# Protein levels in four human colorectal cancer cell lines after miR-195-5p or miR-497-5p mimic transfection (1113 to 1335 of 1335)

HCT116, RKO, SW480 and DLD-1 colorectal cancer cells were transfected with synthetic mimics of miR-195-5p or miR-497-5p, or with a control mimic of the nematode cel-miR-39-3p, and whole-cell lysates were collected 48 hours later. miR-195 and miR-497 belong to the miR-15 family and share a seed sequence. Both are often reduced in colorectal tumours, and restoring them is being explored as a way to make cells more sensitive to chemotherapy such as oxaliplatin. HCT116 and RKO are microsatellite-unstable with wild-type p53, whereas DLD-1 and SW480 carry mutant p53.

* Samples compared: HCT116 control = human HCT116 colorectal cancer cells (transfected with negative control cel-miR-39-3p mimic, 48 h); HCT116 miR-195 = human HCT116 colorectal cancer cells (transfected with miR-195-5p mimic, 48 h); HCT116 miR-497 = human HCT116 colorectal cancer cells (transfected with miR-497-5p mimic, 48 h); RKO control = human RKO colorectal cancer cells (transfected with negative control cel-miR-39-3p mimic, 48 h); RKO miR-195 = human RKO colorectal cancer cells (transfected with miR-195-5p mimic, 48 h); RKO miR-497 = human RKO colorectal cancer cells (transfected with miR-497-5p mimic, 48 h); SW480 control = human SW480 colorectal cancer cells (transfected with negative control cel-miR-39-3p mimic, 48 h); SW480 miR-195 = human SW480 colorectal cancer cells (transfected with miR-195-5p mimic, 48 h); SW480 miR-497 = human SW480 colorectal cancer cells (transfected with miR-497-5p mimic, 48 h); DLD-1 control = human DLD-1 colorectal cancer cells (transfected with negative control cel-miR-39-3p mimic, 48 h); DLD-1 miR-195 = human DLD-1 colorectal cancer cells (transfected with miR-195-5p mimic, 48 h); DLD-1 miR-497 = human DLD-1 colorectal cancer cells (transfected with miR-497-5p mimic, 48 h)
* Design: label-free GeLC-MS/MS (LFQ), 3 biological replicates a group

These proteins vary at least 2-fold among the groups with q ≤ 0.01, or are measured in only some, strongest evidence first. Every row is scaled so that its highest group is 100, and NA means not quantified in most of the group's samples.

symbol,name,HCT116 control,HCT116 miR-195,HCT116 miR-497,RKO control,RKO miR-195,RKO miR-497,SW480 control,SW480 miR-195,SW480 miR-497,DLD-1 control,DLD-1 miR-195,DLD-1 miR-497
STXBP3,Syntaxin-binding protein 3,55,47,45,70,63,59,89,100,92,89,86,69
CHMP2A,Charged multivesicular body protein 2a,42,55,57,47,63,54,83,77,100,32,39,43
SLC4A2/SLC4A3,Anion exchange protein 2,NA,41,45,97,77,100,69,77,66,56,NA,NA
RPS6KA4,Ribosomal protein S6 kinase alpha-4,54,46,NA,56,57,62,87,85,75,100,88,80
ABHD6,Monoacylglycerol lipase ABHD6,NA,NA,NA,NA,NA,NA,84,98,100,42,62,42
RHOG/RHOJ/RHOQ,Rho-related GTP-binding protein RhoG,95,91,65,65,48,45,72,71,59,94,100,86
TRIP10,Cdc42-interacting protein 4,79,85,73,100,84,94,67,64,44,55,48,50
VAV2,Guanine nucleotide exchange factor VAV2,40,52,29,100,85,84,NA,NA,NA,NA,NA,NA
ATP2C1,Calcium-transporting ATPase type 2C member 1,43,48,51,44,42,NA,NA,NA,51,85,100,97
RAB18,Ras-related protein Rab-18,64,53,63,68,69,73,50,47,51,81,82,100
ZNF706,Zinc finger protein 706,NA,NA,NA,100,NA,NA,NA,39,38,NA,NA,NA
IL18,Interleukin-18,NA,NA,NA,NA,NA,NA,NA,NA,NA,52,81,100
RRP8,Ribosomal RNA-processing protein 8,NA,36,NA,51,54,55,100,97,92,83,90,86
PICALM,Phosphatidylinositol-binding clathrin assembly protein,44,63,62,63,74,80,78,95,93,100,88,96
GEMIN4,Gem-associated protein 4,74,100,87,61,77,61,73,84,74,54,50,41
KIF21A,Kinesin-like protein KIF21A,100,62,49,58,NA,NA,61,35,NA,78,62,48
HDAC1,Histone deacetylase 1,66,64,65,100,99,89,49,62,56,70,76,74
STXBP1,Syntaxin-binding protein 1,45,54,51,66,84,86,89,100,90,NA,NA,NA
CSTF1,Cleavage stimulation factor subunit 1,100,74,87,82,84,73,69,75,72,43,45,55
RELA,Transcription factor p65,60,100,98,72,86,100,44,64,54,53,59,59
ARPC4,Actin-related protein 2/3 complex subunit 4,46,52,51,88,91,91,65,68,73,72,80,100
TM9SF2,Transmembrane 9 superfamily member 2,51,62,65,40,51,49,66,71,69,80,100,65
PCYOX1,Prenylcysteine oxidase 1,56,70,69,NA,47,NA,NA,72,74,100,100,99
RAB1A,Ras-related protein Rab-1A,53,53,54,56,63,47,66,64,66,100,95,97
TIMM9,Mitochondrial import inner membrane translocase subunit Tim9,NA,NA,NA,50,48,52,80,100,86,52,45,55
IPO8,Importin-8,37,48,52,100,95,89,NA,61,NA,34,58,NA
PDIA5,Protein disulfide-isomerase A5,62,80,81,NA,NA,NA,93,95,100,52,48,50
PRCP,Lysosomal Pro-X carboxypeptidase,77,91,100,24,37,37,42,60,76,NA,37,NA
SH3GLB1,Endophilin-B1,NA,33,45,100,68,64,43,43,52,NA,52,NA
RFC5,Replication factor C subunit 5,95,94,100,71,48,44,75,79,66,74,80,72
RPL22L1,Ribosomal protein eL22-like,76,52,61,100,81,90,NA,NA,NA,54,46,49
CBFB,Core-binding factor subunit beta,65,48,45,88,66,58,100,90,88,51,63,55
LSR,Lipolysis-stimulated lipoprotein receptor,46,58,67,NA,NA,NA,75,100,88,55,62,60
CBL/CBLB,E3 ubiquitin-protein ligase CBL,NA,48,51,89,100,88,54,68,71,NA,44,52
DPYSL3,Dihydropyrimidinase-related protein 3,NA,NA,NA,NA,NA,NA,NA,43,49,83,99,100
CC2D1A,Coiled-coil and C2 domain-containing protein 1A,41,54,60,77,85,100,61,75,70,75,82,84
ARMT1,Damage-control phosphatase ARMT1,65,79,73,44,53,52,43,53,47,66,98,100
BID,BH3-interacting domain death agonist,NA,NA,73,72,100,99,NA,NA,67,44,53,52
MGME1,Mitochondrial genome maintenance exonuclease 1,96,94,100,74,70,68,74,81,80,54,48,51
BRD4,Bromodomain-containing protein 4,39,52,56,79,79,100,40,62,33,44,48,47
MORF4L2,Mortality factor 4-like protein 2,90,65,64,62,32,73,100,85,89,66,45,55
CMBL,Carboxymethylenebutenolidase homolog,63,100,99,53,69,70,NA,NA,NA,40,41,47
SARS2,"Serine--tRNA ligase, mitochondrial",77,100,86,NA,49,50,87,93,94,NA,NA,NA
ADAM10,Disintegrin and metalloproteinase domain-containing protein 10,100,30,47,32,41,39,27,21,46,93,72,68
MLKL,Mixed lineage kinase domain-like protein,48,NA,54,97,89,100,57,55,63,56,61,55
GGCT,Gamma-glutamylcyclotransferase,NA,NA,NA,37,33,57,87,100,67,67,61,71
NCDN,Neurochondrin,69,74,82,83,85,100,63,64,69,51,47,53
FECH,"Ferrochelatase, mitochondrial",42,77,100,NA,54,NA,NA,NA,NA,NA,55,45
PTBP3,Polypyrimidine tract-binding protein 3,NA,NA,56,65,73,76,NA,53,54,88,100,93
CAP2,Adenylyl cyclase-associated protein 2,68,81,95,55,83,100,NA,NA,NA,49,54,56
NUP160,Nuclear pore complex protein Nup160,100,86,85,52,54,46,67,64,64,50,59,40
GALK1,Galactokinase,84,95,100,49,52,52,85,89,100,80,84,87
KIF23,Kinesin-like protein KIF23,100,44,NA,42,52,49,62,60,54,34,24,37
ACOT13,Acyl-coenzyme A thioesterase 13,97,100,98,53,59,58,68,69,70,NA,46,56
SQOR,"Sulfide:quinone oxidoreductase, mitochondrial",51,63,57,60,65,63,NA,NA,42,90,83,100
ARF4,ADP-ribosylation factor 4,42,46,43,50,39,53,56,53,63,78,71,100
LCLAT1,Lysocardiolipin acyltransferase 1,42,48,47,62,53,67,81,100,78,52,39,62
DYNLL2,"Dynein light chain 2, cytoplasmic",100,54,60,55,39,38,NA,NA,50,68,59,66
HSDL2,Hydroxysteroid dehydrogenase-like protein 2,56,80,52,65,76,70,NA,53,41,95,96,100
CD63,CD63 antigen,NA,NA,27,NA,48,100,52,71,70,NA,NA,NA
ECI2,Enoyl-CoA delta isomerase 2,NA,64,60,87,95,98,72,75,100,NA,41,47
POLE3,DNA polymerase epsilon subunit 3,59,55,50,100,85,92,62,59,70,67,70,72
STAT3,Signal transducer and activator of transcription 3,62,51,49,86,65,72,56,61,55,83,100,79
PRKAR1B,cAMP-dependent protein kinase type I-beta regulatory subunit,NA,NA,NA,NA,NA,25,54,100,55,NA,NA,NA
DNMBP,Dynamin-binding protein,95,88,100,65,60,78,NA,NA,NA,NA,44,NA
SCAF11,Protein SCAF11,28,44,47,NA,NA,NA,79,NA,70,73,70,100
NUP37,Nucleoporin Nup37,100,83,82,48,48,51,61,66,66,61,63,59
ARHGAP29,Rho GTPase-activating protein 29,97,95,100,NA,NA,NA,NA,NA,NA,45,NA,NA
SAMM50,Sorting and assembly machinery component 50 homolog,80,89,96,42,56,52,89,100,98,67,78,65
MYH14,Myosin-14,60,63,66,48,71,62,NA,NA,86,97,100,97
POLR2A,DNA-directed RNA polymerase II subunit RPB1,81,95,100,50,67,72,69,75,78,68,85,89
SLC25A4,ADP/ATP translocase 1,42,56,NA,NA,60,NA,83,94,NA,NA,NA,100
UBXN7,UBX domain-containing protein 7,59,98,93,91,97,100,75,81,94,48,51,56
UBXN4,UBX domain-containing protein 4,48,61,59,68,78,93,89,91,90,79,82,100
KIF2C,Kinesin-like protein KIF2C,100,NA,34,52,NA,NA,65,64,47,65,50,49
STX18,Syntaxin-18,93,69,100,31,30,49,69,69,93,34,37,28
EDC3,Enhancer of mRNA-decapping protein 3,87,100,82,67,56,60,47,59,45,71,67,49
RIF1,Telomere-associated protein RIF1,99,63,61,76,73,70,100,95,83,76,72,50
ANAPC7,Anaphase-promoting complex subunit 7,100,56,60,49,52,49,69,61,72,76,61,67
UBE2T,Ubiquitin-conjugating enzyme E2 T,100,51,52,39,NA,NA,57,41,NA,50,NA,NA
CMSS1,Protein CMSS1,82,92,100,78,70,66,NA,NA,NA,41,58,56
EMC2,ER membrane protein complex subunit 2,NA,48,60,100,95,76,60,59,64,73,70,77
ERCC6L,DNA excision repair protein ERCC-6-like,100,53,46,52,44,38,68,60,50,NA,NA,NA
SPAST,Spastin,49,54,54,96,73,100,NA,NA,NA,NA,NA,NA
PTMA,Prothymosin alpha,80,99,100,70,73,70,60,57,34,68,65,65
THNSL1,Threonine synthase-like 1,NA,59,50,68,94,100,NA,NA,NA,NA,NA,47
REXO4,RNA exonuclease 4,37,50,48,52,81,100,56,50,51,44,49,NA
GTPBP10,GTP-binding protein 10,NA,NA,NA,59,47,61,68,82,100,44,NA,NA
DOCK7,Dedicator of cytokinesis protein 7,84,100,87,NA,46,28,NA,NA,NA,NA,32,NA
LUZP1,Leucine zipper protein 1,40,35,32,100,57,55,NA,NA,42,55,47,50
AHCTF1,Protein ELYS,100,68,80,41,44,43,53,66,56,63,63,58
WASL,Actin nucleation-promoting factor WASL,51,51,53,88,79,100,45,54,53,47,53,62
ZC3H18,Zinc finger CCCH domain-containing protein 18,57,65,67,99,85,100,85,87,77,41,48,47
AAMP,Angio-associated migratory cell protein,54,57,67,93,95,100,72,76,72,48,59,54
POLR2E,"DNA-directed RNA polymerases I, II, and III subunit RPABC1",69,90,97,43,67,51,75,100,89,59,59,37
CPPED1,Serine/threonine-protein phosphatase CPPED1,NA,NA,NA,NA,NA,44,68,63,71,81,81,100
THUMPD1,THUMP domain-containing protein 1,78,60,65,69,54,69,57,42,42,100,68,66
GPHN,Gephyrin,NA,48,45,NA,50,53,84,76,100,NA,NA,NA
NUDT4/NUDT11/NUDT10,Diphosphoinositol polyphosphate phosphohydrolase 2,60,100,58,31,40,51,NA,78,62,85,87,86
NCBP1,Nuclear cap-binding protein subunit 1,63,77,63,81,100,89,49,58,54,61,71,69
HTATIP2,Protein HTATIP2,52,NA,NA,NA,NA,NA,85,78,87,70,75,100
DBR1,Lariat debranching enzyme,81,73,100,69,77,74,54,59,57,48,57,46
ERBIN/LRRC7,Erbin,NA,NA,43,59,84,100,NA,NA,56,65,65,62
ADGRG1,Adhesion G-protein coupled receptor G1,NA,NA,NA,NA,NA,NA,93,100,83,40,46,56
RP2,Protein XRP2,44,66,66,NA,NA,62,71,83,91,NA,92,100
CDC34,Ubiquitin-conjugating enzyme E2 R1,89,68,63,59,50,43,80,71,70,83,73,100
BTAF1,TATA-binding protein-associated factor 172,69,71,NA,100,67,78,48,NA,NA,57,NA,NA
ARL1,ADP-ribosylation factor-like protein 1,60,69,67,59,58,77,42,59,73,87,100,98
IRGQ,Immunity-related GTPase family Q protein,35,37,39,59,61,100,41,49,58,45,45,52
SMG1,Serine/threonine-protein kinase SMG1,66,81,74,64,79,89,50,59,60,99,100,98
CWF19L1,CWF19-like protein 1,89,89,100,53,54,56,NA,NA,NA,45,51,NA
RBM12B,RNA-binding protein 12B,99,100,89,68,63,64,41,NA,NA,NA,NA,NA
ATG16L1,Autophagy-related protein 16-1,64,66,76,55,60,75,53,50,62,85,93,100
HYPK,Huntingtin-interacting protein K,78,63,60,100,64,71,54,48,57,NA,NA,NA
CYBA,Cytochrome b-245 light chain,NA,NA,NA,NA,NA,NA,53,32,65,100,88,86
CRTAP,Cartilage-associated protein,80,100,99,50,74,80,46,43,45,36,72,45
CZIB,CXXC motif containing zinc binding protein,NA,78,72,NA,61,44,51,75,78,75,97,100
HGS,Hepatocyte growth factor-regulated tyrosine kinase substrate,61,58,68,79,94,100,70,57,69,40,60,50
STX4,Syntaxin-4,NA,NA,NA,62,49,NA,80,94,100,53,55,53
L2HGDH,"L-2-hydroxyglutarate dehydrogenase, mitochondrial",56,49,53,53,46,58,81,100,93,NA,NA,NA
PSAP,Prosaposin,63,70,68,49,67,62,100,88,88,53,56,NA
AARSD1,Alanyl-tRNA editing protein Aarsd1,83,100,98,48,63,65,NA,NA,NA,NA,NA,NA
SWAP70,Switch-associated protein 70,NA,41,47,52,88,64,88,74,100,NA,NA,NA
SEC24A,Protein transport protein Sec24A,68,52,57,55,52,47,53,63,69,100,78,68
CSNK2B,Casein kinase II subunit beta,65,99,100,61,59,52,50,69,67,56,44,51
ATOX1,Copper transport protein ATOX1,NA,NA,NA,NA,NA,NA,100,97,99,47,NA,53
CEP170/CEP170P1,Centrosomal protein of 170 kDa,77,100,81,NA,NA,NA,51,60,55,34,NA,NA
SRBD1,S1 RNA-binding domain-containing protein 1,99,89,81,NA,40,NA,NA,67,NA,96,100,95
SCARB1,Scavenger receptor class B member 1,75,100,93,NA,NA,44,NA,NA,NA,NA,NA,NA
EEFSEC,Selenocysteine-specific elongation factor,62,66,51,39,NA,57,82,74,100,61,64,60
RPS6KA3/RPS6KA6/MAST3/…,Ribosomal protein S6 kinase alpha-3,NA,NA,NA,38,NA,NA,100,64,NA,NA,NA,NA
CDK4/CDK15/CDK14,Cyclin-dependent kinase 4,74,39,NA,93,62,NA,97,79,68,100,66,65
SERPINB8,Serpin B8,NA,NA,NA,100,98,97,NA,NA,NA,43,NA,NA
KGD4,Alpha-ketoglutarate dehydrogenase component 4,42,48,43,77,68,80,74,80,100,65,53,56
STT3A,Dolichyl-diphosphooligosaccharide--protein glycosyltransferase subunit STT3A,51,88,95,43,53,59,73,100,85,44,44,35
SMG8,Nonsense-mediated mRNA decay factor SMG8,100,73,79,60,42,51,49,49,58,58,49,58
SEPTIN8,Septin-8,61,57,50,68,100,95,48,59,85,54,64,73
CDK12,Cyclin-dependent kinase 12,59,50,53,100,91,99,76,56,57,66,45,75
CST3,Cystatin-C,NA,NA,NA,NA,NA,NA,59,81,100,42,NA,NA
PIP4K2C,Phosphatidylinositol 5-phosphate 4-kinase type-2 gamma,52,49,48,60,53,49,100,82,84,86,68,73
PCYT2,Ethanolamine-phosphate cytidylyltransferase,48,59,58,51,49,NA,88,65,79,87,90,100
POLRMT,"DNA-directed RNA polymerase, mitochondrial",75,100,73,NA,NA,NA,57,56,47,NA,NA,NA
MMS19,MMS19 nucleotide excision repair protein homolog,100,NA,80,58,45,NA,NA,66,61,66,80,NA
RRS1,Ribosome biogenesis regulatory protein homolog,51,87,94,53,74,76,72,100,86,45,49,42
CLPTM1,Putative lipid scramblase CLPTM1,45,55,50,47,48,51,76,67,64,85,100,84
PIN4,Peptidyl-prolyl cis-trans isomerase NIMA-interacting 4,NA,NA,48,NA,NA,NA,100,86,91,54,62,64
RB1,Retinoblastoma-associated protein,53,NA,NA,67,54,48,100,95,76,56,57,45
RNF213,E3 ubiquitin-protein ligase RNF213,54,57,69,59,60,45,97,83,99,100,73,84
BCKDHA,"2-oxoisovalerate dehydrogenase subunit alpha, mitochondrial",48,NA,56,59,65,NA,NA,63,69,100,81,85
SPINT2,Kunitz-type protease inhibitor 2,NA,NA,NA,NA,NA,NA,100,79,80,55,53,56
IFI16/PYHIN1,Gamma-interferon-inducible protein 16,NA,NA,NA,81,94,100,NA,NA,NA,NA,NA,NA
PAPOLA/PAPOLB,Poly(A) polymerase alpha,50,66,59,93,100,87,52,57,74,49,51,62
KDM3B,Lysine-specific demethylase 3B,76,100,99,56,57,57,52,54,65,NA,49,52
DCTN4,Dynactin subunit 4,100,76,83,79,60,61,50,56,58,53,53,49
ATRX,Transcriptional regulator ATRX,80,83,100,NA,38,48,86,81,72,61,55,53
LSS,Lanosterol synthase,48,48,55,51,61,70,74,90,100,74,96,95
IK,Protein Red,86,87,100,48,58,63,60,67,77,48,49,46
GNPNAT1,Glucosamine 6-phosphate N-acetyltransferase,NA,42,46,NA,71,100,NA,NA,NA,NA,NA,NA
FNTA,Protein farnesyltransferase/geranylgeranyltransferase type-1 subunit alpha,59,66,49,52,74,66,87,99,100,80,79,66
TIMELESS,Protein timeless homolog,100,57,51,45,NA,NA,51,NA,NA,53,NA,NA
NT5E,5'-nucleotidase,NA,NA,NA,NA,NA,NA,NA,NA,NA,66,84,100
EXOSC2,Exosome complex component RRP4,69,74,75,100,71,61,72,73,74,NA,46,NA
RTF2,Replication termination factor 2,59,48,NA,91,86,84,90,84,82,100,92,94
GOLGA2,Golgin subfamily A member 2,44,56,55,81,89,100,NA,NA,NA,79,77,82
CSNK1E,Casein kinase I isoform epsilon,NA,NA,100,58,72,67,NA,51,NA,NA,45,NA
CISD2,CDGSH iron-sulfur domain-containing protein 2,100,78,80,NA,NA,NA,61,NA,51,66,44,NA
DNAAF10,Dynein axonemal assembly factor 10,NA,58,NA,56,NA,49,67,79,100,76,84,83
DNAJC13,DnaJ homolog subfamily C member 13,58,55,57,58,44,100,47,60,58,NA,NA,NA
NLRP2,"NACHT, LRR and PYD domains-containing protein 2",91,54,59,NA,NA,NA,100,NA,NA,89,86,87
SSBP1,"Single-stranded DNA-binding protein, mitochondrial",70,72,73,83,97,100,82,88,82,50,49,54
PLK1,Serine/threonine-protein kinase PLK1,100,NA,NA,NA,NA,NA,NA,NA,NA,44,NA,NA
BUB1B,Mitotic checkpoint serine/threonine-protein kinase BUB1 beta,100,58,62,59,46,52,68,71,65,58,58,58
GOPC,Golgi-associated PDZ and coiled-coil motif-containing protein,54,49,67,41,51,55,53,62,56,57,100,95
RPL35A,Large ribosomal subunit protein eL33,79,75,51,100,79,76,62,49,51,56,53,56
PNKP,Bifunctional polynucleotide phosphatase/kinase,NA,NA,NA,NA,71,100,45,NA,NA,NA,NA,NA
LSM3,U6 snRNA-associated Sm-like protein LSm3,100,92,90,83,87,91,57,49,51,68,68,58
ANKRD17,Ankyrin repeat domain-containing protein 17,71,NA,NA,100,46,NA,53,NA,NA,NA,45,NA
PTPN2,Tyrosine-protein phosphatase non-receptor type 2,80,83,81,51,NA,49,100,93,87,71,63,67
TUBB6,Tubulin beta-6 chain,84,100,92,NA,NA,NA,91,94,96,65,69,71
HCCS,Holocytochrome c-type synthase,48,NA,NA,53,60,54,90,87,100,49,NA,58
RTCA,RNA 3'-terminal phosphate cyclase,65,65,60,72,64,71,47,70,77,88,97,100
KPNA1,Importin subunit alpha-5,72,92,100,87,70,77,69,80,80,45,64,53
GOLGB1/CGAS,Golgin subfamily B member 1,64,71,68,46,79,69,66,74,62,100,94,95
CDH1,Cadherin-1,NA,NA,NA,NA,NA,NA,NA,NA,NA,80,100,92
MRPL39,Large ribosomal subunit protein mL39,NA,NA,NA,100,49,NA,NA,NA,NA,NA,NA,NA
DHX37,Probable ATP-dependent RNA helicase DHX37,100,77,77,NA,53,54,64,54,50,NA,47,NA
VPS18,Vacuolar protein sorting-associated protein 18 homolog,50,47,65,60,77,83,89,100,98,65,79,80
CWC22,Pre-mRNA-splicing factor CWC22 homolog,87,80,89,73,73,73,100,67,50,58,57,63
DBN1,Drebrin,76,97,100,74,89,90,84,89,92,NA,NA,NA
NEDD4,E3 ubiquitin-protein ligase NEDD4,NA,NA,NA,30,34,30,25,NA,NA,29,100,NA
S100P,Protein S100-P,NA,NA,NA,NA,NA,NA,NA,NA,NA,80,85,100
H1-5,Histone H1.5,NA,NA,NA,NA,NA,NA,100,82,73,NA,NA,NA
ABHD11,sn-1-specific diacylglycerol lipase ABHD11,NA,NA,NA,NA,NA,NA,66,65,61,68,NA,100
NDUFA9,"NADH dehydrogenase [ubiquinone] 1 alpha subcomplex subunit 9, mitochondrial",77,100,89,76,68,82,86,80,73,60,NA,NA
CALB2/CALB1,Calretinin,NA,NA,NA,83,90,100,NA,NA,NA,NA,NA,NA
MAGEB2/MAGEB4/MAGEB10/…,Melanoma-associated antigen B2,85,97,100,NA,NA,NA,NA,NA,NA,NA,NA,NA
TUBB2A,Tubulin beta-2A chain,NA,76,76,NA,NA,NA,88,91,100,NA,NA,NA
TUBB4A,Tubulin beta-4A chain,75,100,85,NA,NA,NA,NA,NA,NA,NA,NA,NA
RBM47/RBM46/A1CF,RNA-binding protein 47,NA,NA,NA,NA,NA,NA,NA,NA,NA,100,91,84
QPRT,Nicotinate-nucleotide pyrophosphorylase [carboxylating],NA,NA,NA,NA,NA,NA,NA,NA,NA,75,100,99
AKR1B1/AKR1B15,Aldo-keto reductase family 1 member B1,77,94,100,NA,NA,NA,NA,NA,NA,NA,NA,NA
ISYNA1,Inositol-3-phosphate synthase 1,88,100,100,NA,NA,NA,NA,NA,NA,NA,NA,NA
OPLAH,5-oxoprolinase,NA,NA,NA,89,92,100,NA,NA,NA,NA,NA,NA
IQGAP2,Ras GTPase-activating-like protein IQGAP2,NA,NA,NA,NA,NA,NA,92,88,100,NA,NA,NA
GOLGA7B,Golgin subfamily A member 7B,NA,NA,NA,NA,NA,NA,65,92,100,NA,NA,99
ALPP/ALPG/ALPI,"Alkaline phosphatase, placental type",NA,NA,NA,NA,NA,NA,NA,NA,NA,100,89,80
GDA,Guanine deaminase,NA,NA,NA,NA,NA,NA,NA,NA,NA,80,100,95
AGR2,Anterior gradient protein 2 homolog,NA,NA,NA,NA,NA,NA,NA,NA,NA,78,74,100
PDLIM4,PDZ and LIM domain protein 4,NA,NA,NA,NA,NA,NA,81,92,100,NA,NA,NA
ATPAF1,ATP synthase mitochondrial F1 complex assembly factor 1,NA,NA,86,NA,76,82,NA,77,90,87,100,96
SLC2A3/SLC2A14,"Solute carrier family 2, facilitated glucose transporter member 3",NA,NA,NA,NA,NA,NA,96,82,100,NA,NA,NA
MAGEA9/MAGEA4/MAGEA10/…,Melanoma-associated antigen 9,81,94,100,NA,NA,NA,NA,NA,NA,NA,NA,NA
CENPF,Centromere protein F,NA,NA,NA,NA,NA,NA,83,86,93,99,98,100
DKK1/DKK2,Dickkopf-related protein 1,85,89,100,NA,NA,NA,NA,NA,NA,NA,NA,NA
PRSS23,Serine protease 23,NA,NA,NA,NA,NA,NA,NA,NA,NA,100,85,92
TRPV2,Transient receptor potential cation channel subfamily V member 2,NA,NA,NA,NA,NA,NA,88,95,100,NA,NA,NA
GDPD3,Lysophospholipase D GDPD3,NA,NA,NA,NA,NA,NA,NA,NA,NA,99,89,100
SELENBP1,Methanethiol oxidase,NA,NA,NA,NA,NA,NA,NA,NA,NA,88,100,95
KRT19,"Keratin, type I cytoskeletal 19",NA,NA,NA,NA,NA,NA,92,99,100,NA,NA,NA
NNT,"NAD(P) transhydrogenase, mitochondrial",NA,NA,NA,NA,NA,NA,89,NA,100,91,90,87
PRF1,Perforin-1,NA,NA,NA,NA,NA,NA,96,100,93,NA,NA,NA
DKK4,Dickkopf-related protein 4,NA,NA,NA,NA,NA,NA,96,100,95,NA,NA,NA
SURF4,Surfeit locus protein 4,NA,NA,NA,100,96,96,NA,NA,NA,NA,NA,NA